Rat cerebral cortex after transient middle cerebral artery occlusion or sham surgery, at 1, 7 and 14 days of reperfusion (rows 1–119 of 238)

Rats underwent two hours of middle cerebral artery occlusion, a standard model of ischemic stroke, followed by restored blood flow for 1, 7 or 14 days. Sham-operated animals were matched to each time point. After saline perfusion to clear blood from the vessels, the damaged region of the right cerebral cortex was dissected. Its proteins were separated by SDS-PAGE, and whole gel lanes were sliced and quantified by label-free LC-MS/MS.

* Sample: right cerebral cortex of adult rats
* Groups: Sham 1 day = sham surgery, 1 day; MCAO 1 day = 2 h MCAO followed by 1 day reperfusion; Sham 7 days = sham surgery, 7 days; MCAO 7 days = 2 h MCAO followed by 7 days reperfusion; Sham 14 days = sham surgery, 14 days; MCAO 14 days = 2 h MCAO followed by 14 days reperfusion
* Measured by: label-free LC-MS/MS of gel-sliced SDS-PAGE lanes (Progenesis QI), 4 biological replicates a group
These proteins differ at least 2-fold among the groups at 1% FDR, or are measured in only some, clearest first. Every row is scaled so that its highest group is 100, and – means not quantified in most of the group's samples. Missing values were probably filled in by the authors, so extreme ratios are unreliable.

* Lyz2, lysozyme — Sham 1 day = 7, MCAO 1 day = 15, Sham 7 days = 8, MCAO 7 days = 100, Sham 14 days = 8, MCAO 14 days = 33
* Serpina3n, Serine (or cysteine) peptidase inhibitor, clade A (alpha-1 antiproteinase, antitrypsin), member 3J — Sham 1 day = 8, MCAO 1 day = 100, Sham 7 days = 6, MCAO 7 days = 14, Sham 14 days = 6, MCAO 14 days = 18
* Cd68, Macrosialin — Sham 1 day = 7, MCAO 1 day = 11, Sham 7 days = 10, MCAO 7 days = 100, Sham 14 days = 9, MCAO 14 days = 55
* Aif1, Allograft inflammatory factor 1 — Sham 1 day = 18, MCAO 1 day = 19, Sham 7 days = 18, MCAO 7 days = 100, Sham 14 days = 18, MCAO 14 days = 52
* Hspb1, Heat shock protein beta-1 — Sham 1 day = 15, MCAO 1 day = 33, Sham 7 days = 16, MCAO 7 days = 100, Sham 14 days = 16, MCAO 14 days = 80
* Apoe, Apolipoprotein E — Sham 1 day = 23, MCAO 1 day = 23, Sham 7 days = 24, MCAO 7 days = 100, Sham 14 days = 21, MCAO 14 days = 74
* Ctsc, Dipeptidyl peptidase 1 — Sham 1 day = 18, MCAO 1 day = 31, Sham 7 days = 25, MCAO 7 days = 64, Sham 14 days = 20, MCAO 14 days = 100
* Alb, Albumin — Sham 1 day = 9, MCAO 1 day = 100, Sham 7 days = 10, MCAO 7 days = 30, Sham 14 days = 10, MCAO 14 days = 24
* Ttr, Transthyretin — Sham 1 day = 21, MCAO 1 day = 100, Sham 7 days = 23, MCAO 7 days = 56, Sham 14 days = 22, MCAO 14 days = 52
* S100a9, Protein S100-A9 — Sham 1 day = 12, MCAO 1 day = 100, Sham 7 days = 13, MCAO 7 days = 28, Sham 14 days = 13, MCAO 14 days = 15
* Mx1/Mx3, Interferon-induced GTP-binding protein Mx1 — Sham 1 day = 18, MCAO 1 day = 19, Sham 7 days = 15, MCAO 7 days = 31, Sham 14 days = 13, MCAO 14 days = 100
* Lgals1, Galectin-1 — Sham 1 day = 21, MCAO 1 day = 22, Sham 7 days = 26, MCAO 7 days = 100, Sham 14 days = 22, MCAO 14 days = 59
* Gfap, Glial fibrillary acidic protein — Sham 1 day = 26, MCAO 1 day = 27, Sham 7 days = 25, MCAO 7 days = 71, Sham 14 days = 31, MCAO 14 days = 100
* A2m, Alpha-2-macroglobulin — Sham 1 day = 22, MCAO 1 day = 51, Sham 7 days = 21, MCAO 7 days = 100, Sham 14 days = 23, MCAO 14 days = 70
* Hp, Haptoglobin — Sham 1 day = 11, MCAO 1 day = 100, Sham 7 days = 15, MCAO 7 days = 31, Sham 14 days = 10, MCAO 14 days = 16
* Rbp1, Retinol-binding protein 1 — Sham 1 day = 23, MCAO 1 day = 26, Sham 7 days = 27, MCAO 7 days = 100, Sham 14 days = 20, MCAO 14 days = 69
* Ppic, Peptidyl-prolyl cis-trans isomerase — Sham 1 day = 11, MCAO 1 day = 16, Sham 7 days = 13, MCAO 7 days = 100, Sham 14 days = 11, MCAO 14 days = 54
* Serpina1, Serpin family A member 1 — Sham 1 day = 21, MCAO 1 day = 100, Sham 7 days = 19, MCAO 7 days = 46, Sham 14 days = 24, MCAO 14 days = 36
* Ctsd, Cathepsin D — Sham 1 day = 23, MCAO 1 day = 23, Sham 7 days = 24, MCAO 7 days = 100, Sham 14 days = 25, MCAO 14 days = 74
* Apod, Apolipoprotein D — Sham 1 day = 20, MCAO 1 day = 25, Sham 7 days = 27, MCAO 7 days = 67, Sham 14 days = 23, MCAO 14 days = 100
* Hpx, Hemopexin — Sham 1 day = 21, MCAO 1 day = 100, Sham 7 days = 24, MCAO 7 days = 43, Sham 14 days = 23, MCAO 14 days = 35
* Cst3, Cystatin-C — Sham 1 day = 27, MCAO 1 day = 28, Sham 7 days = 27, MCAO 7 days = 100, Sham 14 days = 29, MCAO 14 days = 94
* Gbp2, Guanylate-binding protein 2 — Sham 1 day = 22, MCAO 1 day = 31, Sham 7 days = 28, MCAO 7 days = 58, Sham 14 days = 23, MCAO 14 days = 100
* Vim, Vimentin — Sham 1 day = 26, MCAO 1 day = 24, Sham 7 days = 26, MCAO 7 days = 82, Sham 14 days = 27, MCAO 14 days = 100
* Clu, Clusterin — Sham 1 day = 33, MCAO 1 day = 34, Sham 7 days = 33, MCAO 7 days = 76, Sham 14 days = 31, MCAO 14 days = 100
* Clic1, Chloride intracellular channel protein 1 — Sham 1 day = 25, MCAO 1 day = 41, Sham 7 days = 29, MCAO 7 days = 100, Sham 14 days = 27, MCAO 14 days = 76
* Arpc1b, Actin-related protein 2/3 complex subunit 1B — Sham 1 day = 26, MCAO 1 day = 39, Sham 7 days = 28, MCAO 7 days = 100, Sham 14 days = 29, MCAO 14 days = 92
* Tax1bp3, Tax1-binding protein 3 — Sham 1 day = 28, MCAO 1 day = 34, Sham 7 days = 31, MCAO 7 days = 100, Sham 14 days = 30, MCAO 14 days = 79
* A0A0G2K586 — Sham 1 day = 18, MCAO 1 day = 21, Sham 7 days = 19, MCAO 7 days = 100, Sham 14 days = 18, MCAO 14 days = 25
* Itgb2, Integrin beta — Sham 1 day = 27, MCAO 1 day = 30, Sham 7 days = 26, MCAO 7 days = 100, Sham 14 days = 27, MCAO 14 days = 79
* C1qb, Complement C1q subcomponent subunit B — Sham 1 day = 26, MCAO 1 day = 35, Sham 7 days = 35, MCAO 7 days = 100, Sham 14 days = 34, MCAO 14 days = 71
* Mrc2, C-type mannose receptor 2 — Sham 1 day = 27, MCAO 1 day = 35, Sham 7 days = 32, MCAO 7 days = 100, Sham 14 days = 32, MCAO 14 days = 86
* A0A0H2UHK1 — Sham 1 day = 27, MCAO 1 day = 36, Sham 7 days = 29, MCAO 7 days = 100, Sham 14 days = 32, MCAO 14 days = 65
* B2m, Beta-2-microglobulin — Sham 1 day = 16, MCAO 1 day = 30, Sham 7 days = 19, MCAO 7 days = 87, Sham 14 days = 19, MCAO 14 days = 100
* Fabp7, Fatty acid-binding protein, brain — Sham 1 day = 31, MCAO 1 day = 27, Sham 7 days = 32, MCAO 7 days = 79, Sham 14 days = 37, MCAO 14 days = 100
* Q7TP24, Signal recognition particle receptor subunit beta — Sham 1 day = 28, MCAO 1 day = 100, Sham 7 days = 29, MCAO 7 days = 79, Sham 14 days = 28, MCAO 14 days = 52
* Fbln1, Fibulin-1 — Sham 1 day = 30, MCAO 1 day = 31, Sham 7 days = 27, MCAO 7 days = 100, Sham 14 days = 29, MCAO 14 days = 80
* Acp5, Tartrate-resistant acid phosphatase type 5 — Sham 1 day = 21, MCAO 1 day = 31, Sham 7 days = 25, MCAO 7 days = 100, Sham 14 days = 25, MCAO 14 days = 68
* Npl, N-acetylneuraminate lyase — Sham 1 day = 34, MCAO 1 day = 35, Sham 7 days = 38, MCAO 7 days = 100, Sham 14 days = 34, MCAO 14 days = 74
* C1qa, Complement C1q subcomponent subunit A — Sham 1 day = 25, MCAO 1 day = 30, Sham 7 days = 30, MCAO 7 days = 75, Sham 14 days = 26, MCAO 14 days = 100
* S100a11, Protein S100-A11 — Sham 1 day = 20, MCAO 1 day = 27, Sham 7 days = 21, MCAO 7 days = 100, Sham 14 days = 22, MCAO 14 days = 56
* Glipr2, GLI pathogenesis-related 2 — Sham 1 day = 31, MCAO 1 day = 36, Sham 7 days = 32, MCAO 7 days = 75, Sham 14 days = 26, MCAO 14 days = 100
* Parp14, Poly [ADP-ribose] polymerase — Sham 1 day = 38, MCAO 1 day = 61, Sham 7 days = 29, MCAO 7 days = 97, Sham 14 days = 52, MCAO 14 days = 100
* Gpnmb, Transmembrane glycoprotein NMB — Sham 1 day = 21, MCAO 1 day = 25, Sham 7 days = 23, MCAO 7 days = 100, Sham 14 days = 25, MCAO 14 days = 91
* Htra1, Serine protease HTRA1 — Sham 1 day = 29, MCAO 1 day = 31, Sham 7 days = 28, MCAO 7 days = 100, Sham 14 days = 31, MCAO 14 days = 53
* Gm2a, GM2 ganglioside activator — Sham 1 day = 16, MCAO 1 day = 18, Sham 7 days = 19, MCAO 7 days = 100, Sham 14 days = 25, MCAO 14 days = 42
* Ptprc, Receptor-type tyrosine-protein phosphatase C — Sham 1 day = 34, MCAO 1 day = 36, Sham 7 days = 34, MCAO 7 days = 100, Sham 14 days = 30, MCAO 14 days = 80
* Lgals3, Galectin — Sham 1 day = 19, MCAO 1 day = 25, Sham 7 days = 30, MCAO 7 days = 100, Sham 14 days = 32, MCAO 14 days = 62
* H1-1, Histone H1.1 — Sham 1 day = 33, MCAO 1 day = 31, Sham 7 days = 34, MCAO 7 days = 100, Sham 14 days = 30, MCAO 14 days = 90
* S100a8, Protein S100-A8 — Sham 1 day = 18, MCAO 1 day = 100, Sham 7 days = 19, MCAO 7 days = 37, Sham 14 days = 20, MCAO 14 days = 21
* Lamp2, Lysosome-associated membrane glycoprotein 2 — Sham 1 day = 24, MCAO 1 day = 32, Sham 7 days = 30, MCAO 7 days = 100, Sham 14 days = 23, MCAO 14 days = 74
* Igf2, Insulin-like growth factor 2 — Sham 1 day = 23, MCAO 1 day = 35, Sham 7 days = 28, MCAO 7 days = 73, Sham 14 days = 24, MCAO 14 days = 100
* Aldh16a1, Aldehyde dehydrogenase family 16 member A1 — Sham 1 day = 32, MCAO 1 day = 28, Sham 7 days = 34, MCAO 7 days = 100, Sham 14 days = 35, MCAO 14 days = 71
* Psap, Prosaposin — Sham 1 day = 27, MCAO 1 day = 26, Sham 7 days = 26, MCAO 7 days = 84, Sham 14 days = 42, MCAO 14 days = 100
* Plec, Plectin — Sham 1 day = 27, MCAO 1 day = 100, Sham 7 days = 38, MCAO 7 days = 53, Sham 14 days = 19, MCAO 14 days = 58
* Ces1c, Carboxylesterase 1C — Sham 1 day = 19, MCAO 1 day = 100, Sham 7 days = 17, MCAO 7 days = 23, Sham 14 days = 14, MCAO 14 days = 25
* Col4a2, Collagen type IV alpha 2 chain — Sham 1 day = 50, MCAO 1 day = 59, Sham 7 days = 80, MCAO 7 days = 100, Sham 14 days = 31, MCAO 14 days = 62
* Anxa1, Annexin A1 — Sham 1 day = 35, MCAO 1 day = 49, Sham 7 days = 36, MCAO 7 days = 98, Sham 14 days = 34, MCAO 14 days = 100
* Psme2, Proteasome activator complex subunit 2 — Sham 1 day = 26, MCAO 1 day = 39, Sham 7 days = 29, MCAO 7 days = 64, Sham 14 days = 34, MCAO 14 days = 100
* Capg, Macrophage-capping protein — Sham 1 day = 28, MCAO 1 day = 38, Sham 7 days = 27, MCAO 7 days = 100, Sham 14 days = 31, MCAO 14 days = 68
* Pcna, Proliferating cell nuclear antigen — Sham 1 day = 29, MCAO 1 day = 44, Sham 7 days = 35, MCAO 7 days = 100, Sham 14 days = 35, MCAO 14 days = 51
* Dpp7, Dipeptidyl peptidase 2 — Sham 1 day = 33, MCAO 1 day = 36, Sham 7 days = 36, MCAO 7 days = 96, Sham 14 days = 36, MCAO 14 days = 100
* Pltp, Phospholipid transfer protein — Sham 1 day = 34, MCAO 1 day = 39, Sham 7 days = 40, MCAO 7 days = 100, Sham 14 days = 37, MCAO 14 days = 83
* A0A0G2JYY8 — Sham 1 day = 31, MCAO 1 day = 47, Sham 7 days = 52, MCAO 7 days = 100, Sham 14 days = 25, MCAO 14 days = 71
* Gmfg, Glia maturation factor gamma — Sham 1 day = 31, MCAO 1 day = 43, Sham 7 days = 47, MCAO 7 days = 100, Sham 14 days = 31, MCAO 14 days = 54
* Serpinc1, Antithrombin-III — Sham 1 day = 33, MCAO 1 day = 100, Sham 7 days = 48, MCAO 7 days = 48, Sham 14 days = 34, MCAO 14 days = 55
* Ahnak, AHNAK nucleoprotein — Sham 1 day = 41, MCAO 1 day = 41, Sham 7 days = 41, MCAO 7 days = 100, Sham 14 days = 36, MCAO 14 days = 90
* Cracdl, CRACD like — Sham 1 day = 100, MCAO 1 day = 59, Sham 7 days = 97, MCAO 7 days = 37, Sham 14 days = 99, MCAO 14 days = 48
* Mug1, Murinoglobulin-1 — Sham 1 day = 15, MCAO 1 day = 100, Sham 7 days = 18, MCAO 7 days = 13, Sham 14 days = 20, MCAO 14 days = 18
* Serpinh1, Serpin H1 — Sham 1 day = 41, MCAO 1 day = 43, Sham 7 days = 39, MCAO 7 days = 100, Sham 14 days = 40, MCAO 14 days = 96
* ifitm3, Interferon-induced transmembrane protein 3 — Sham 1 day = 34, MCAO 1 day = 50, Sham 7 days = 43, MCAO 7 days = 100, Sham 14 days = 41, MCAO 14 days = 87
* Ctsz, Cathepsin Z — Sham 1 day = 27, MCAO 1 day = 39, Sham 7 days = 26, MCAO 7 days = 77, Sham 14 days = 19, MCAO 14 days = 100
* Cd44, CD44 antigen — Sham 1 day = 44, MCAO 1 day = 49, Sham 7 days = 42, MCAO 7 days = 86, Sham 14 days = 43, MCAO 14 days = 100
* Anxa2, Annexin A2 — Sham 1 day = 31, MCAO 1 day = 44, Sham 7 days = 44, MCAO 7 days = 100, Sham 14 days = 34, MCAO 14 days = 70
* Ppp1r1b, Protein phosphatase 1 regulatory subunit 1B — Sham 1 day = 100, MCAO 1 day = 48, Sham 7 days = 84, MCAO 7 days = 27, Sham 14 days = 77, MCAO 14 days = 41
* H1-5, Histone H1.5 — Sham 1 day = 38, MCAO 1 day = 29, Sham 7 days = 44, MCAO 7 days = 100, Sham 14 days = 30, MCAO 14 days = 57
* Dnase2, Deoxyribonuclease-2-alpha — Sham 1 day = 38, MCAO 1 day = 45, Sham 7 days = 36, MCAO 7 days = 100, Sham 14 days = 36, MCAO 14 days = 77
* Col18a1, Collagen type XVIII alpha 1 chain — Sham 1 day = 43, MCAO 1 day = 41, Sham 7 days = 35, MCAO 7 days = 100, Sham 14 days = 32, MCAO 14 days = 75
* Col4a1, Collagen type IV alpha 1 chain — Sham 1 day = 57, MCAO 1 day = 63, Sham 7 days = 91, MCAO 7 days = 100, Sham 14 days = 33, MCAO 14 days = 65
* Hspa1a, Heat shock 70 kDa protein 1A — Sham 1 day = 28, MCAO 1 day = 100, Sham 7 days = 32, MCAO 7 days = 75, Sham 14 days = 38, MCAO 14 days = 56
* M0R590 — Sham 1 day = 33, MCAO 1 day = 49, Sham 7 days = 60, MCAO 7 days = 100, Sham 14 days = 29, MCAO 14 days = 89
* Fermt3, FERM domain containing kindlin 3 — Sham 1 day = 39, MCAO 1 day = 44, Sham 7 days = 36, MCAO 7 days = 100, Sham 14 days = 36, MCAO 14 days = 75
* Hnrnpm, Heterogeneous nuclear ribonucleoprotein M — Sham 1 day = 33, MCAO 1 day = 50, Sham 7 days = 35, MCAO 7 days = 100, Sham 14 days = 26, MCAO 14 days = 71
* Itih2, Inter-alpha-trypsin inhibitor heavy chain 2 — Sham 1 day = 38, MCAO 1 day = 82, Sham 7 days = 40, MCAO 7 days = 100, Sham 14 days = 22, MCAO 14 days = 91
* Col1a2, Collagen type I alpha 2 chain — Sham 1 day = 45, MCAO 1 day = 46, Sham 7 days = 62, MCAO 7 days = 100, Sham 14 days = 38, MCAO 14 days = 74
* Arhgap45, Rho GTPase activating protein 45 — Sham 1 day = 33, MCAO 1 day = 42, Sham 7 days = 33, MCAO 7 days = 100, Sham 14 days = 40, MCAO 14 days = 85
* A0A0G2K014 — Sham 1 day = 40, MCAO 1 day = 53, Sham 7 days = 39, MCAO 7 days = 94, Sham 14 days = 44, MCAO 14 days = 100
* Tln1, Talin 1 — Sham 1 day = 38, MCAO 1 day = 45, Sham 7 days = 41, MCAO 7 days = 100, Sham 14 days = 37, MCAO 14 days = 79
* Glrx, Glutaredoxin-1 — Sham 1 day = 43, MCAO 1 day = 21, Sham 7 days = 23, MCAO 7 days = 30, Sham 14 days = 100, MCAO 14 days = 54
* Atp6v0c, V-type proton ATPase 16 kDa proteolipid subunit c — Sham 1 day = 68, MCAO 1 day = 77, Sham 7 days = 100, MCAO 7 days = 63, Sham 14 days = 29, MCAO 14 days = 35
* Anxa3, Annexin A3 — Sham 1 day = 49, MCAO 1 day = 48, Sham 7 days = 45, MCAO 7 days = 94, Sham 14 days = 40, MCAO 14 days = 100
* Flnc, Filamin-C — Sham 1 day = 41, MCAO 1 day = 50, Sham 7 days = 44, MCAO 7 days = 84, Sham 14 days = 40, MCAO 14 days = 100
* Cybb, NADPH oxidase 2 — Sham 1 day = 36, MCAO 1 day = 60, Sham 7 days = 33, MCAO 7 days = 68, Sham 14 days = 41, MCAO 14 days = 100
* Cplx2, Complexin-2 — Sham 1 day = 91, MCAO 1 day = 64, Sham 7 days = 87, MCAO 7 days = 36, Sham 14 days = 100, MCAO 14 days = 40
* Des, Desmin — Sham 1 day = 41, MCAO 1 day = 44, Sham 7 days = 43, MCAO 7 days = 94, Sham 14 days = 45, MCAO 14 days = 100
* Cotl1, Coactosin-like protein — Sham 1 day = 37, MCAO 1 day = 36, Sham 7 days = 37, MCAO 7 days = 100, Sham 14 days = 39, MCAO 14 days = 74
* Tagln2, Transgelin-2 — Sham 1 day = 36, MCAO 1 day = 47, Sham 7 days = 45, MCAO 7 days = 100, Sham 14 days = 39, MCAO 14 days = 70
* Scpep1, Retinoid-inducible serine carboxypeptidase — Sham 1 day = 38, MCAO 1 day = 42, Sham 7 days = 46, MCAO 7 days = 100, Sham 14 days = 44, MCAO 14 days = 81
* Crp, Pentraxin family member — Sham 1 day = 37, MCAO 1 day = 100, Sham 7 days = 37, MCAO 7 days = 56, Sham 14 days = 38, MCAO 14 days = 65
* Kcna4, Potassium voltage-gated channel subfamily A member 4 — Sham 1 day = 39, MCAO 1 day = 100, Sham 7 days = 35, MCAO 7 days = 92, Sham 14 days = 42, MCAO 14 days = 57
* Fabp5, Fatty acid-binding protein 5 — Sham 1 day = 39, MCAO 1 day = 44, Sham 7 days = 41, MCAO 7 days = 100, Sham 14 days = 33, MCAO 14 days = 66
* Grn, Progranulin — Sham 1 day = 32, MCAO 1 day = 39, Sham 7 days = 38, MCAO 7 days = 81, Sham 14 days = 38, MCAO 14 days = 100
* Entpd1, Ectonucleoside triphosphate diphosphohydrolase 1 — Sham 1 day = 33, MCAO 1 day = 36, Sham 7 days = 27, MCAO 7 days = 76, Sham 14 days = 34, MCAO 14 days = 100
* Hmox1, Heme oxygenase 1 — Sham 1 day = 37, MCAO 1 day = 87, Sham 7 days = 41, MCAO 7 days = 100, Sham 14 days = 39, MCAO 14 days = 73
* S100a6, Protein S100 — Sham 1 day = 21, MCAO 1 day = 19, Sham 7 days = 27, MCAO 7 days = 29, Sham 14 days = 20, MCAO 14 days = 100
* Slc12a6, Solute carrier family 12, member 6 — Sham 1 day = 43, MCAO 1 day = 100, Sham 7 days = 48, MCAO 7 days = 84, Sham 14 days = 36, MCAO 14 days = 60
* Emilin1, Elastin microfibril interfacer 1 — Sham 1 day = 37, MCAO 1 day = 42, Sham 7 days = 49, MCAO 7 days = 100, Sham 14 days = 43, MCAO 14 days = 100
* H4f3, H1.3 linker histone, cluster member — Sham 1 day = 47, MCAO 1 day = 39, Sham 7 days = 45, MCAO 7 days = 100, Sham 14 days = 49, MCAO 14 days = 96
* Ace, Angiotensin-converting enzyme — Sham 1 day = 37, MCAO 1 day = 42, Sham 7 days = 53, MCAO 7 days = 100, Sham 14 days = 35, MCAO 14 days = 93
* Mir100hgl, Glyceraldehyde-3-phosphate dehydrogenase — Sham 1 day = 24, MCAO 1 day = 40, Sham 7 days = 39, MCAO 7 days = 100, Sham 14 days = 22, MCAO 14 days = 50
* Myo1f, Myosin IF — Sham 1 day = 38, MCAO 1 day = 45, Sham 7 days = 36, MCAO 7 days = 100, Sham 14 days = 47, MCAO 14 days = 99
* A0A0H2UHT5 — Sham 1 day = 27, MCAO 1 day = 23, Sham 7 days = 25, MCAO 7 days = 53, Sham 14 days = 34, MCAO 14 days = 100
* Hspa8, Heat shock cognate 71 kDa protein — Sham 1 day = 26, MCAO 1 day = 46, Sham 7 days = 39, MCAO 7 days = 100, Sham 14 days = 30, MCAO 14 days = 50
* Synm, Synemin — Sham 1 day = 33, MCAO 1 day = 36, Sham 7 days = 36, MCAO 7 days = 62, Sham 14 days = 49, MCAO 14 days = 100
* C4b, Complement C4B — Sham 1 day = 51, MCAO 1 day = 66, Sham 7 days = 46, MCAO 7 days = 75, Sham 14 days = 37, MCAO 14 days = 100
* Pycard, PYD and CARD domain containing — Sham 1 day = 35, MCAO 1 day = 41, Sham 7 days = 39, MCAO 7 days = 100, Sham 14 days = 39, MCAO 14 days = 80
* Vamp8, Vesicle-associated membrane protein 8 — Sham 1 day = 30, MCAO 1 day = 35, Sham 7 days = 38, MCAO 7 days = 100, Sham 14 days = 33, MCAO 14 days = 56
* Psmb10, Proteasome subunit beta type-10 — Sham 1 day = 44, MCAO 1 day = 52, Sham 7 days = 52, MCAO 7 days = 91, Sham 14 days = 52, MCAO 14 days = 100
* Glb1, Beta-galactosidase — Sham 1 day = 46, MCAO 1 day = 55, Sham 7 days = 56, MCAO 7 days = 100, Sham 14 days = 41, MCAO 14 days = 94

One day after reperfusion, plasma proteins (albumin, haptoglobin, hemopexin, transthyretin, Serpina1) and the neutrophil protein S100-A9 peak despite perfusion, which fits blood-brain barrier leakage and early immune-cell entry. At 7 days, microglia and macrophage markers such as macrosialin (Cd68), Aif1, lysozyme, C1qb, integrin beta-2 and cathepsins D and S reach their highest levels. By 14 days, the astrocyte proteins GFAP and vimentin and the interferon-induced Mx1 and Gbp2 are highest. Because the sampled tissue includes injured cortex, many of these shifts reflect changing cell composition (immune infiltration, gliosis, neuronal loss) and not only regulation within cells.